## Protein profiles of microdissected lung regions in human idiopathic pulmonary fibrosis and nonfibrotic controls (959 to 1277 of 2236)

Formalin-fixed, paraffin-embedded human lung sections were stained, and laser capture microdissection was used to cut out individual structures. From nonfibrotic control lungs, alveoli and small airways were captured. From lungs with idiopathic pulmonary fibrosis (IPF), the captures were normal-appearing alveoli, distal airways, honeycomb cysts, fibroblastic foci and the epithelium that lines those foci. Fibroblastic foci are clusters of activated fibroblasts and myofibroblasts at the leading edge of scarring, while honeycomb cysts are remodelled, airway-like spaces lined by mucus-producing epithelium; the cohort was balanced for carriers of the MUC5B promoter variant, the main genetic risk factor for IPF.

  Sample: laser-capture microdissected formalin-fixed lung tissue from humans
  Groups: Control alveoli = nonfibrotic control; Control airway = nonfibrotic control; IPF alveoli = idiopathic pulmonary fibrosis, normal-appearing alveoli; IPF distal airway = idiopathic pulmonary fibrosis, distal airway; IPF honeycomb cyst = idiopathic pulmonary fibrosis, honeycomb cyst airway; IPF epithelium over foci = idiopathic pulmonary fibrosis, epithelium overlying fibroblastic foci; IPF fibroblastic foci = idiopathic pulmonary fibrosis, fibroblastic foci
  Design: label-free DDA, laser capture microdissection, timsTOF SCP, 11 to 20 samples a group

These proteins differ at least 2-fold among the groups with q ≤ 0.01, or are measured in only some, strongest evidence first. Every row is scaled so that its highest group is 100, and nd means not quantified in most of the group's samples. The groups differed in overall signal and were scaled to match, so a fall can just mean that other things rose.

Gene	Protein name	Control alveoli	Control airway	IPF alveoli	IPF distal airway	IPF honeycomb cyst	IPF epithelium over foci	IPF fibroblastic foci
MAGT1	Dolichyl-diphosphooligosaccharide--protein glycosyltransferase subunit MAGT1	57	71	72	47	100	98	38
AP3D1	AP-3 complex subunit delta-1	nd	nd	nd	52	100	nd	12
SNW1	SNW domain-containing protein 1	nd	43	nd	92	100	33	21
SSH3	Protein phosphatase Slingshot homolog 3	nd	51	nd	97	100	25	24
CSRP2	Cysteine and glycine-rich protein 2	nd	nd	nd	nd	nd	30	100
QNG1	Queuosine 5'-phosphate N-glycosylase/hydrolase	nd	100	61	64	61	57	20
DNAH12	Dynein axonemal heavy chain 12	nd	26	nd	100	61	nd	36
ACSL5	Long-chain-fatty-acid--CoA ligase 5	86	39	94	55	100	90	nd
CYP27A1	Sterol 26-hydroxylase, mitochondrial	nd	nd	44	31	21	100	nd
SPTA1	Spectrin alpha chain, erythrocytic 1	89	22	100	9	23	68	9
IDH3G	Isocitrate dehydrogenase [NAD] subunit gamma, mitochondrial	100	55	76	31	32	50	13
FASN	Fatty acid synthase	72	40	100	25	37	68	24
PPL	Periplakin	67	73	73	63	71	100	26
GAPDH	Glyceraldehyde-3-phosphate dehydrogenase	100	46	70	28	31	49	56
MUCL1	Mucin-like protein 1	100	36	91	16	16	43	62
STING1	Stimulator of interferon genes protein	26	65	26	100	66	41	26
RCC1	Regulator of chromosome condensation	31	100	18	80	58	90	nd
ATAD3B	ATPase family AAA domain-containing protein 3B	48	100	31	21	13	28	8
MYG1	MYG1 exonuclease	nd	100	28	77	80	87	34
REEP5	Receptor expression-enhancing protein 5	nd	21	nd	59	69	nd	100
MAPK14	Mitogen-activated protein kinase 14	nd	nd	74	20	28	100	33
RPL17	Large ribosomal subunit protein uL22	nd	30	nd	84	100	25	87
RBM17	Splicing factor 45	nd	nd	nd	100	55	nd	17
RAD23A	UV excision repair protein RAD23 homolog A	nd	nd	100	66	54	58	20
RPL32	Large ribosomal subunit protein eL32	nd	29	34	54	64	32	100
RPS4Y1	Small ribosomal subunit protein eS4, Y isoform 1	nd	99	100	54	92	89	6
LRP1	Prolow-density lipoprotein receptor-related protein 1	8	100	15	nd	3	13	40
SLC2A1	Solute carrier family 2, facilitated glucose transporter member 1	40	nd	100	10	18	38	11
SERPINC1	Antithrombin-III	34	27	73	60	50	65	100
PRPF3	U4/U6 small nuclear ribonucleoprotein Prp3	nd	nd	nd	100	50	nd	15
SNRPD3	Small nuclear ribonucleoprotein Sm D3	86	100	78	78	60	76	38
STX5	Syntaxin-5	nd	41	nd	93	100	nd	21
DNAH5	Dynein axonemal heavy chain 5	nd	66	15	100	26	nd	nd
CCT3	T-complex protein 1 subunit gamma	33	100	49	77	76	48	54
MMP23B	Matrix metalloproteinase-23	100	18	36	11	9	17	23
AKAP9	A-kinase anchor protein 9	nd	69	nd	100	98	17	43
EMD	Emerin	66	100	53	87	46	68	29
PON2	Serum paraoxonase/arylesterase 2	41	29	68	28	40	100	28
EIF2B4	Translation initiation factor eIF2B subunit delta	nd	100	56	96	98	73	36
TLN2	Talin-2	nd	nd	24	nd	nd	64	100
SERPINB8	Serpin B8	100	61	78	36	41	89	21
EPDR1	Mammalian ependymin-related protein 1	60	70	64	52	57	100	28
CLIP1	CAP-Gly domain-containing linker protein 1	nd	nd	nd	100	71	nd	11
HSPD1	60 kDa heat shock protein, mitochondrial	45	99	52	100	74	49	54
F2	Prothrombin	46	20	81	23	28	100	78
EHD3	EH domain-containing protein 3	59	nd	100	8	nd	nd	10
GNAI1	Guanine nucleotide-binding protein G(i) subunit alpha-1	nd	100	75	93	62	35	39
DLGAP4	Disks large-associated protein 4	nd	nd	100	7	4	19	nd
DNAJA1	DnaJ homolog subfamily A member 1	nd	85	nd	100	55	43	21
SCGB1D2	Secretoglobin family 1D member 2	100	18	43	15	23	74	6
APOD	Apolipoprotein D	44	40	100	23	21	59	22
ARFIP1	Arfaptin-1	nd	84	37	83	100	51	23
NDUFA13	NADH dehydrogenase [ubiquinone] 1 alpha subcomplex subunit 13	nd	96	58	71	100	94	32
CYB5R3	NADH-cytochrome b5 reductase 3	61	48	85	42	35	62	100
RPLP2	Large ribosomal subunit protein P2	36	42	38	59	62	32	100
NIPSNAP1	Protein NipSnap homolog 1	96	68	78	50	69	100	36
ACAT2	Acetyl-CoA acetyltransferase, cytosolic	91	100	85	97	69	61	35
ACTR1A	Alpha-centractin	64	36	74	40	44	61	100
DNPH1	5-hydroxymethyl-dUMP N-hydrolase	nd	100	nd	68	40	nd	22
SEC23A	Protein transport protein Sec23A	24	7	26	100	33	27	35
DDX6	Probable ATP-dependent RNA helicase DDX6	100	9	12	6	7	8	6
ADIRF	Adipogenesis regulatory factor	39	23	27	27	31	16	100
HLA-DRA	HLA class II histocompatibility antigen, DR alpha chain	58	26	100	27	56	89	79
CAPZA1	F-actin-capping protein subunit alpha-1	71	36	73	47	57	65	100
SH3BGRL	Adapter SH3BGRL	69	41	81	32	41	71	100
CTSV	Cathepsin L2	31	12	100	7	6	25	24
LRRFIP1	Leucine-rich repeat flightless-interacting protein 1	nd	43	18	100	93	27	37
SRSF9	Serine/arginine-rich splicing factor 9	nd	64	30	100	88	48	nd
SPTAN1	Spectrin alpha chain, non-erythrocytic 1	67	44	100	48	36	35	78
GARS1	Glycine--tRNA ligase	nd	nd	33	21	31	23	100
SNTB1	Beta-1-syntrophin	46	91	48	97	100	46	32
IDH2	Isocitrate dehydrogenase [NADP], mitochondrial	30	100	64	100	87	64	75
PPM1G	Protein phosphatase 1G	nd	83	nd	100	77	nd	23
DDX46	Probable ATP-dependent RNA helicase DDX46	22	55	nd	100	100	44	53
CD59	CD59 glycoprotein	68	51	80	54	47	36	100
ATP6V1A	V-type proton ATPase catalytic subunit A	85	60	92	43	45	100	45
RPRD2	Regulation of nuclear pre-mRNA domain-containing protein 2	nd	nd	nd	13	11	nd	100
CROCC2	Ciliary rootlet coiled-coil protein 2	nd	100	nd	37	14	nd	nd
UFL1	E3 UFM1-protein ligase 1	nd	58	31	100	89	41	67
ANXA11	Annexin A11	52	100	59	75	67	79	40
TMEM231	Transmembrane protein 231	nd	100	nd	61	27	nd	nd
GLRX3	Glutaredoxin-3	nd	nd	nd	100	94	27	63
SLK	STE20-like serine/threonine-protein kinase	nd	nd	nd	95	100	nd	16
ELMO1	Engulfment and cell motility protein 1	97	nd	100	16	nd	39	59
TWF2	Twinfilin-2	nd	nd	nd	48	22	34	100
STMN1	Stathmin	75	24	50	26	43	80	100
ALDOC	Fructose-bisphosphate aldolase C	44	37	27	29	43	39	100
FNBP1L	Formin-binding protein 1-like	nd	100	nd	3	4	nd	nd
NIPBL	Nipped-B-like protein	nd	100	nd	27	25	nd	nd
PSMA3	Proteasome subunit alpha type-3	100	48	56	30	31	43	27
HINT1	Adenosine 5'-monophosphoramidase HINT1	33	70	34	92	73	33	100
GNPDA1	Glucosamine-6-phosphate deaminase 1	100	73	78	27	19	65	39
RRBP1	Ribosome-binding protein 1	24	58	46	62	82	84	100
NSUN2	RNA cytosine C(5)-methyltransferase NSUN2	nd	95	36	100	91	56	26
SOD1	Superoxide dismutase [Cu-Zn]	34	46	53	73	44	23	100
ALDH1L2	Mitochondrial 10-formyltetrahydrofolate dehydrogenase	nd	12	nd	nd	nd	nd	100
MTHFD1	C-1-tetrahydrofolate synthase, cytoplasmic	48	37	43	42	61	44	100
RPN2	Dolichyl-diphosphooligosaccharide--protein glycosyltransferase subunit 2	41	44	41	62	80	46	100
IFIT2	Interferon-induced protein with tetratricopeptide repeats 2	nd	nd	100	nd	27	63	nd
NEK6	Serine/threonine-protein kinase Nek6	nd	nd	nd	30	nd	nd	100
PTPN11	Tyrosine-protein phosphatase non-receptor type 11	nd	70	21	80	98	80	100
IMMT	MICOS complex subunit MIC60	37	57	40	78	72	42	100
SIAE	Sialate O-acetylesterase	58	48	59	37	50	100	nd
OXCT1	Succinyl-CoA:3-ketoacid coenzyme A transferase 1, mitochondrial	nd	32	28	76	84	35	100
SF3B1	Splicing factor 3B subunit 1	28	71	32	100	89	66	39
H6PD	GDH/6PGL endoplasmic bifunctional protein	nd	20	31	30	41	25	100
SNRPE	Small nuclear ribonucleoprotein E	34	100	45	67	49	74	40
HNRNPC	Heterogeneous nuclear ribonucleoproteins C1/C2	53	100	54	75	49	68	33
RPS10	Small ribosomal subunit protein eS10	41	43	41	59	57	39	100
EIF3B	Eukaryotic translation initiation factor 3 subunit B	nd	54	19	72	100	59	71
FKBP1A	Peptidyl-prolyl cis-trans isomerase FKBP1A	100	49	92	33	41	75	64
GSTO1	Glutathione S-transferase omega-1	53	30	59	44	50	49	100
PSMD12	26S proteasome non-ATPase regulatory subunit 12	nd	14	nd	90	100	23	74
NPEPL1	Probable aminopeptidase NPEPL1	nd	100	24	92	42	43	nd
P3H1	Prolyl 3-hydroxylase 1	nd	nd	nd	nd	nd	13	100
CPA4	Carboxypeptidase A4	100	38	56	20	17	42	21
RSPH9	Radial spoke head protein 9 homolog	nd	77	nd	100	34	nd	nd
CTSL	Procathepsin L	nd	nd	33	nd	21	83	100
IFI30	Gamma-interferon-inducible lysosomal thiol reductase	38	26	56	16	19	100	16
SDHA	Succinate dehydrogenase [ubiquinone] flavoprotein subunit, mitochondrial	nd	86	31	100	99	46	39
MANF	Mesencephalic astrocyte-derived neurotrophic factor	nd	21	25	34	74	40	100
NDUFB4	NADH dehydrogenase [ubiquinone] 1 beta subcomplex subunit 4	nd	64	52	63	100	58	29
QDPR	Dihydropteridine reductase	93	42	100	32	35	55	45
LUC7L2	Putative RNA-binding protein Luc7-like 2	36	99	22	100	86	61	50
PLLP	Plasmolipin	100	21	71	nd	nd	22	nd
FARP1	FERM, ARHGEF and pleckstrin domain-containing protein 1	19	32	26	54	100	29	13
SRPRB	Signal recognition particle receptor subunit beta	nd	56	27	81	80	48	100
HNRNPA3	Heterogeneous nuclear ribonucleoprotein A3	42	87	52	100	73	68	55
LSS	Lanosterol synthase	nd	41	100	68	62	66	18
AMY1B	Alpha-amylase 1B	100	37	88	13	10	35	16
PSMA6	Proteasome subunit alpha type-6	100	48	67	33	36	47	29
PSMA4	Proteasome subunit alpha type-4	100	23	38	31	33	13	42
DNAH9	Dynein axonemal heavy chain 9	nd	71	nd	100	31	nd	nd
ACE	Angiotensin-converting enzyme	100	nd	62	nd	nd	20	nd
ACO2	Aconitate hydratase, mitochondrial	31	90	53	100	91	60	64
LMAN2	Vesicular integral-membrane protein VIP36	41	75	47	86	96	76	100
MT-CO2	Cytochrome c oxidase subunit 2	56	100	65	83	72	77	33
SLPI	Antileukoproteinase	28	19	22	50	100	16	49
NPM1	Nucleophosmin	100	49	35	63	52	28	75
CRYAB	Alpha-crystallin B chain	nd	nd	12	nd	nd	nd	100
ITIH4	Inter-alpha-trypsin inhibitor heavy chain H4	nd	nd	26	23	21	27	100
PCYOX1	Prenylcysteine oxidase 1	100	37	77	36	33	46	43
JPT1	Jupiter microtubule associated homolog 1	nd	33	nd	16	19	100	nd
ARHGDIA	Rho GDP-dissociation inhibitor 1	66	51	80	48	55	58	100
IST1	IST1 homolog	nd	36	42	63	60	41	100
GAA	Lysosomal alpha-glucosidase	58	60	57	26	30	100	35
DNAH11	Dynein axonemal heavy chain 11	81	46	nd	52	26	100	nd
CRK	Adapter molecule crk	100	40	75	29	39	63	63
GOLM2	Protein GOLM2	nd	nd	nd	16	14	nd	100
CD55	Complement decay-accelerating factor	100	nd	76	nd	nd	62	18
EIF2S2	Eukaryotic translation initiation factor 2 subunit 2	nd	23	26	100	72	20	71
MVD	Diphosphomevalonate decarboxylase	nd	100	44	51	16	34	nd
TBXAS1	Thromboxane-A synthase	nd	nd	47	nd	nd	100	9
EVL	Ena/VASP-like protein	nd	nd	nd	nd	20	100	70
SEC24D	Protein transport protein Sec24D	nd	nd	nd	11	24	25	100
NME7	Nucleoside diphosphate kinase homolog 7	nd	100	nd	90	37	nd	nd
H2AZ1	Histone H2A.Z	100	92	100	72	57	68	28
SERPINA7	Thyroxine-binding globulin	nd	nd	66	17	9	100	nd
PYM1	Partner of Y14 and mago	nd	19	nd	100	89	16	29
ASPH	Aspartyl/asparaginyl beta-hydroxylase	nd	23	34	48	71	73	100
SRSF3	Serine/arginine-rich splicing factor 3	40	100	41	64	46	59	34
GDI1	Rab GDP dissociation inhibitor alpha	48	100	53	84	51	38	74
API5	Apoptosis inhibitor 5	nd	81	nd	100	76	47	30
NPC1	NPC intracellular cholesterol transporter 1	18	76	12	17	6	16	100
AP2S1	AP-2 complex subunit sigma	88	47	100	38	49	76	83
MAP1B	Microtubule-associated protein 1B	nd	63	nd	100	47	23	98
TMEM245	Transmembrane protein 245	81	100	88	36	32	56	28
RSPH3	Radial spoke head protein 3 homolog	nd	100	nd	80	28	nd	nd
PGRMC1	Membrane-associated progesterone receptor component 1	32	100	68	82	45	56	58
COPG2	Coatomer subunit gamma-2	nd	78	28	100	83	80	nd
SEC16A	Protein transport protein Sec16A	nd	100	26	84	100	56	26
COL10A1	Collagen alpha-1(X) chain	nd	21	nd	13	8	nd	100
NDUFB10	NADH dehydrogenase [ubiquinone] 1 beta subcomplex subunit 10	nd	85	31	72	100	52	24
ISOC1	Isochorismatase domain-containing protein 1	nd	nd	nd	100	18	nd	9
LAMP2	Lysosome-associated membrane glycoprotein 2	95	55	100	29	34	85	41
IQGAP1	Ras GTPase-activating-like protein IQGAP1	41	39	59	52	71	70	100
RDH14	Retinol dehydrogenase 14	nd	100	64	86	72	60	25
PTPRC	Receptor-type tyrosine-protein phosphatase C	nd	nd	nd	nd	15	52	100
SDCBP	Syntenin-1	nd	40	45	24	30	100	nd
SNX2	Sorting nexin-2	44	38	50	39	47	50	100
NDUFS1	NADH-ubiquinone oxidoreductase 75 kDa subunit, mitochondrial	39	98	52	97	100	77	34
NPTN	Neuroplastin	77	60	100	41	29	44	32
TAPBP	Tapasin	77	nd	100	22	42	34	41
MACF1	Microtubule-actin cross-linking factor 1, isoforms 1/2/3/4/5	100	29	73	15	21	20	27
ACAD9	Complex I assembly factor ACAD9, mitochondrial	nd	32	nd	96	100	10	34
SKP1	S-phase kinase-associated protein 1	nd	61	30	87	100	43	71
PSAPL1	Proactivator polypeptide-like 1	100	28	33	9	8	45	nd
LNPEP	Leucyl-cystinyl aminopeptidase	nd	16	nd	12	17	21	100
YWHAB	14-3-3 protein beta/alpha	70	50	75	49	49	64	100
PRMT1	Protein arginine N-methyltransferase 1	26	62	24	81	100	68	35
NEDD8	Ubiquitin-like protein NEDD8	nd	40	nd	71	54	43	100
DNM1L	Dynamin-1-like protein	nd	11	100	27	19	24	39
MAT2A	S-adenosylmethionine synthase isoform type-2	80	100	81	62	58	97	38
KIF19	Kinesin-like protein KIF19	nd	100	nd	39	10	nd	nd
ARVCF	Splicing regulator ARVCF	100	36	38	41	16	26	nd
RHOC	Rho-related GTP-binding protein RhoC	nd	35	100	35	47	88	79
COX4I1	Cytochrome c oxidase subunit 4 isoform 1, mitochondrial	nd	80	33	90	86	57	100
CCDC6	Coiled-coil domain-containing protein 6	nd	42	18	41	75	100	47
SGPL1	Sphingosine-1-phosphate lyase 1	nd	40	nd	100	94	35	23
SERPINB7	Serpin B7	100	50	86	32	22	40	28
AKR1A1	Aldo-keto reductase family 1 member A1	42	100	57	93	93	78	70
NUDT5	ADP-sugar pyrophosphatase	18	100	28	60	43	19	24
WASHC4	WASH complex subunit 4	nd	nd	nd	100	8	nd	8
CYB5R1	NADH-cytochrome b5 reductase 1	31	61	45	100	69	57	35
GMPPA	Mannose-1-phosphate guanylyltransferase regulatory subunit alpha	nd	71	39	100	89	38	51
NAGK	N-acetyl-D-glucosamine kinase	100	68	79	39	50	85	45
ATP6V0C	V-type proton ATPase 16 kDa proteolipid subunit c	100	38	69	30	36	84	42
STT3A	Dolichyl-diphosphooligosaccharide--protein glycosyltransferase subunit STT3A	24	48	25	62	77	47	100
GSR	Glutathione reductase, mitochondrial	40	73	44	100	84	39	56
BCLAF1	Bcl-2-associated transcription factor 1	nd	68	nd	99	100	43	35
SUB1	Activated RNA polymerase II transcriptional coactivator p15	40	45	34	69	50	40	100
IGLV1-47	Immunoglobulin lambda variable 1-47	71	29	95	28	35	100	77
EFEMP2	EGF-containing fibulin-like extracellular matrix protein 2	40	nd	37	nd	nd	nd	100
IDH3B	Isocitrate dehydrogenase [NAD] subunit beta, mitochondrial	nd	62	nd	100	57	20	42
HEBP1	Heme-binding protein 1	100	35	92	24	23	60	31
ACTL6A	Actin-like protein 6A	nd	71	18	91	100	21	39
NDUFS7	NADH dehydrogenase [ubiquinone] iron-sulfur protein 7, mitochondrial	nd	64	25	79	100	66	40
CD99	CD99 antigen	nd	34	49	38	42	32	100
LPCAT3	Lysophospholipid acyltransferase 5	nd	56	86	43	60	100	35
DIAPH1	Protein diaphanous homolog 1	100	19	77	11	14	28	nd
ME1	NADP-dependent malic enzyme	100	77	94	31	26	57	38
RBBP9	Serine hydrolase RBBP9	nd	62	46	90	100	55	41
GNB2	Guanine nucleotide-binding protein G(I)/G(S)/G(T) subunit beta-2	87	62	100	61	49	44	93
SF3B4	Splicing factor 3B subunit 4	nd	84	nd	100	95	nd	31
PAICS	Bifunctional phosphoribosylaminoimidazole carboxylase/phosphoribosylaminoimidazole succinocarboxamide synthetase	30	62	32	100	99	27	86
NIPSNAP2	Protein NipSnap homolog 2	79	100	69	78	65	50	29
ACAD8	Isobutyryl-CoA dehydrogenase, mitochondrial	nd	83	45	78	100	45	nd
SCAMP2	Secretory carrier-associated membrane protein 2	nd	100	19	27	40	30	29
NME3	Nucleoside diphosphate kinase 3	nd	100	81	96	94	86	19
YWHAQ	14-3-3 protein theta	52	48	55	55	48	55	100
RAB3D	Ras-related protein Rab-3D	73	63	68	67	100	54	32
MESD	LRP chaperone MESD	nd	nd	27	81	96	nd	100
AGL	Glycogen debranching enzyme	nd	86	23	100	91	35	21
PSMB2	Proteasome subunit beta type-2	100	69	73	36	40	63	35
GBE1	1,4-alpha-glucan-branching enzyme	34	32	31	60	78	22	100
PDCD4	Programmed cell death protein 4	nd	37	nd	100	95	nd	24
S100A9	Protein S100-A9	100	25	61	36	29	28	74
CFAP45	Cilia- and flagella-associated protein 45	nd	68	nd	100	42	nd	nd
NONO	Non-POU domain-containing octamer-binding protein	53	100	40	88	72	63	38
TCEA1	Transcription elongation factor A protein 1	nd	65	nd	81	100	25	24
ANKFY1	Rabankyrin-5	100	14	36	26	31	34	22
APOC3	Apolipoprotein C-III	66	35	100	29	22	93	99
FAM98B	Protein FAM98B	nd	31	nd	100	70	27	41
ATP5F1C	ATP synthase F(1) complex subunit gamma, mitochondrial	nd	49	36	86	66	40	100
PRDX2	Peroxiredoxin-2	100	37	77	26	33	48	40
AHCYL2	Adenosylhomocysteinase 3	nd	nd	100	70	94	78	27
RAB13	Ras-related protein Rab-13	100	12	10	12	12	12	17
RPS6	Small ribosomal subunit protein eS6	44	49	46	74	77	49	100
PDXP	Chronophin	nd	100	21	44	29	27	nd
ESYT1	Extended synaptotagmin-1	63	37	83	35	48	86	100
NUDC	Nuclear migration protein nudC	59	99	29	100	65	35	15
CAMK2D	Calcium/calmodulin-dependent protein kinase type II subunit delta	55	78	28	100	99	61	60
IGHV3-72	Immunoglobulin heavy variable 3-72	nd	nd	43	15	30	31	100
RAD23B	UV excision repair protein RAD23 homolog B	nd	29	34	48	68	39	100
PRKAR1A	cAMP-dependent protein kinase type I-alpha regulatory subunit	71	34	57	30	37	37	100
GALM	Galactose mutarotase	nd	91	52	100	59	37	65
MLF2	Myeloid leukemia factor 2	nd	89	nd	100	27	nd	nd
LY6D	Lymphocyte antigen 6D	100	43	58	28	31	42	21
CCT4	T-complex protein 1 subunit delta	62	100	34	87	78	58	44
TEKT2	Tektin-2	nd	93	nd	100	40	nd	nd
SLC44A2	Choline transporter-like protein 2	50	41	100	37	43	35	31
SMC3	Structural maintenance of chromosomes protein 3	nd	51	29	88	100	30	23
PSMB8	Proteasome subunit beta type-8	100	62	81	77	84	80	38
HMGCL	Hydroxymethylglutaryl-CoA lyase, mitochondrial	nd	62	100	88	72	53	20
ABHD10	Palmitoyl-protein thioesterase ABHD10, mitochondrial	100	25	58	41	22	33	nd
SFPQ	Splicing factor, proline- and glutamine-rich	43	100	44	98	66	70	50
HEXA	Beta-hexosaminidase subunit alpha	nd	33	64	24	20	100	30
BOK	Bcl-2-related ovarian killer protein	nd	100	nd	49	56	nd	23
RPS11	Small ribosomal subunit protein uS17	43	41	42	57	60	49	100
MFN2	Mitofusin-2	100	nd	45	24	21	57	nd
UGDH	UDP-glucose 6-dehydrogenase	58	100	52	86	51	57	25
RNASE7	Ribonuclease 7	76	33	100	22	18	28	36
WDR1	WD repeat-containing protein 1	42	45	51	48	44	61	100
KIF2A	Kinesin-like protein KIF2A	nd	64	nd	100	85	35	nd
CTNNA1	Catenin alpha-1	48	76	63	100	92	62	44
H1-0	Histone H1.0	23	80	31	100	46	39	40
KLC2	Kinesin light chain 2	100	31	62	10	8	38	nd
NCKAP1	Nck-associated protein 1	nd	58	23	100	94	21	55
PGK1	Phosphoglycerate kinase 1	59	50	58	53	61	43	100
MNDA	Myeloid cell nuclear differentiation antigen	100	28	90	nd	23	88	60
PACRG	Parkin coregulated gene protein	nd	77	nd	100	21	nd	nd
CYRIB	CYFIP-related Rac1 interactor B	81	44	81	36	53	100	54
PGM1	Phosphoglucomutase-1	50	38	47	44	51	43	100
BACC1	BPTF-associated chromatin complex component 1	nd	46	nd	56	66	100	31
IGHV1-69	Immunoglobulin heavy variable 1-69	49	27	77	27	40	100	74
THRAP3	Thyroid hormone receptor-associated protein 3	nd	42	nd	100	69	22	18
SERPINB6	Serpin B6	77	100	85	92	72	47	54
EIF4E	Eukaryotic translation initiation factor 4E	nd	32	nd	78	100	nd	18
TRIP10	Cdc42-interacting protein 4	nd	nd	100	24	65	66	98
NARS1	Asparagine--tRNA ligase, cytoplasmic	33	68	38	83	100	57	58
MAPK3	Mitogen-activated protein kinase 3	100	49	77	40	49	26	61
RPL36	Large ribosomal subunit protein eL36	65	66	49	65	67	100	25
ASAH1	Acid ceramidase	69	85	62	60	59	100	34
WBP2	WW domain-binding protein 2	nd	100	40	45	39	71	21
IGKV1-5	Immunoglobulin kappa variable 1-5	72	33	100	28	41	92	90
PITPNA	Phosphatidylinositol transfer protein alpha isoform	nd	45	nd	100	81	25	63
STRAP	Serine-threonine kinase receptor-associated protein	nd	27	29	68	100	53	96
NIF3L1	NIF3-like protein 1	nd	35	100	23	21	21	nd
IGHV5-51	Immunoglobulin heavy variable 5-51	nd	nd	45	14	23	100	65
GHITM	Growth hormone-inducible transmembrane protein	nd	80	nd	100	67	33	nd
MYO1D	Unconventional myosin-Id	44	45	33	64	49	39	100
HSPA4	Heat shock 70 kDa protein 4	41	70	34	100	87	60	65
GMPPB	Mannose-1-phosphate guanylyltransferase catalytic subunit beta	nd	36	nd	87	100	nd	92
LRRC45	Leucine-rich repeat-containing protein 45	nd	100	nd	25	nd	nd	nd
TEKT4	Tektin-4	nd	74	nd	100	29	nd	nd
LAMA3	Laminin subunit alpha-3	100	nd	91	nd	nd	18	nd
NUCKS1	Nuclear ubiquitous casein and cyclin-dependent kinase substrate 1	37	69	40	96	81	53	100
PGAM1	Phosphoglycerate mutase 1	34	54	21	44	50	47	100
SLMAP	Sarcolemmal membrane-associated protein	nd	nd	nd	24	18	nd	100
ALDH18A1	Delta-1-pyrroline-5-carboxylate synthase	nd	98	18	66	100	77	46
DOCK7	Dedicator of cytokinesis protein 7	nd	100	nd	10	10	6	nd
SRSF7	Serine/arginine-rich splicing factor 7	34	100	38	78	52	64	25
MYO1E	Unconventional myosin-Ie	38	28	27	39	50	29	100
H1-10	Histone H1.10	nd	81	32	100	41	32	29
LRRC47	Leucine-rich repeat-containing protein 47	35	100	38	84	77	40	41
XPO7	Exportin-7	nd	87	nd	100	64	48	22
PICALM	Phosphatidylinositol-binding clathrin assembly protein	89	34	80	47	48	81	100
FKBP3	Peptidyl-prolyl cis-trans isomerase FKBP3	nd	40	nd	69	79	42	100
TOLLIP	Toll-interacting protein	100	38	54	24	31	42	20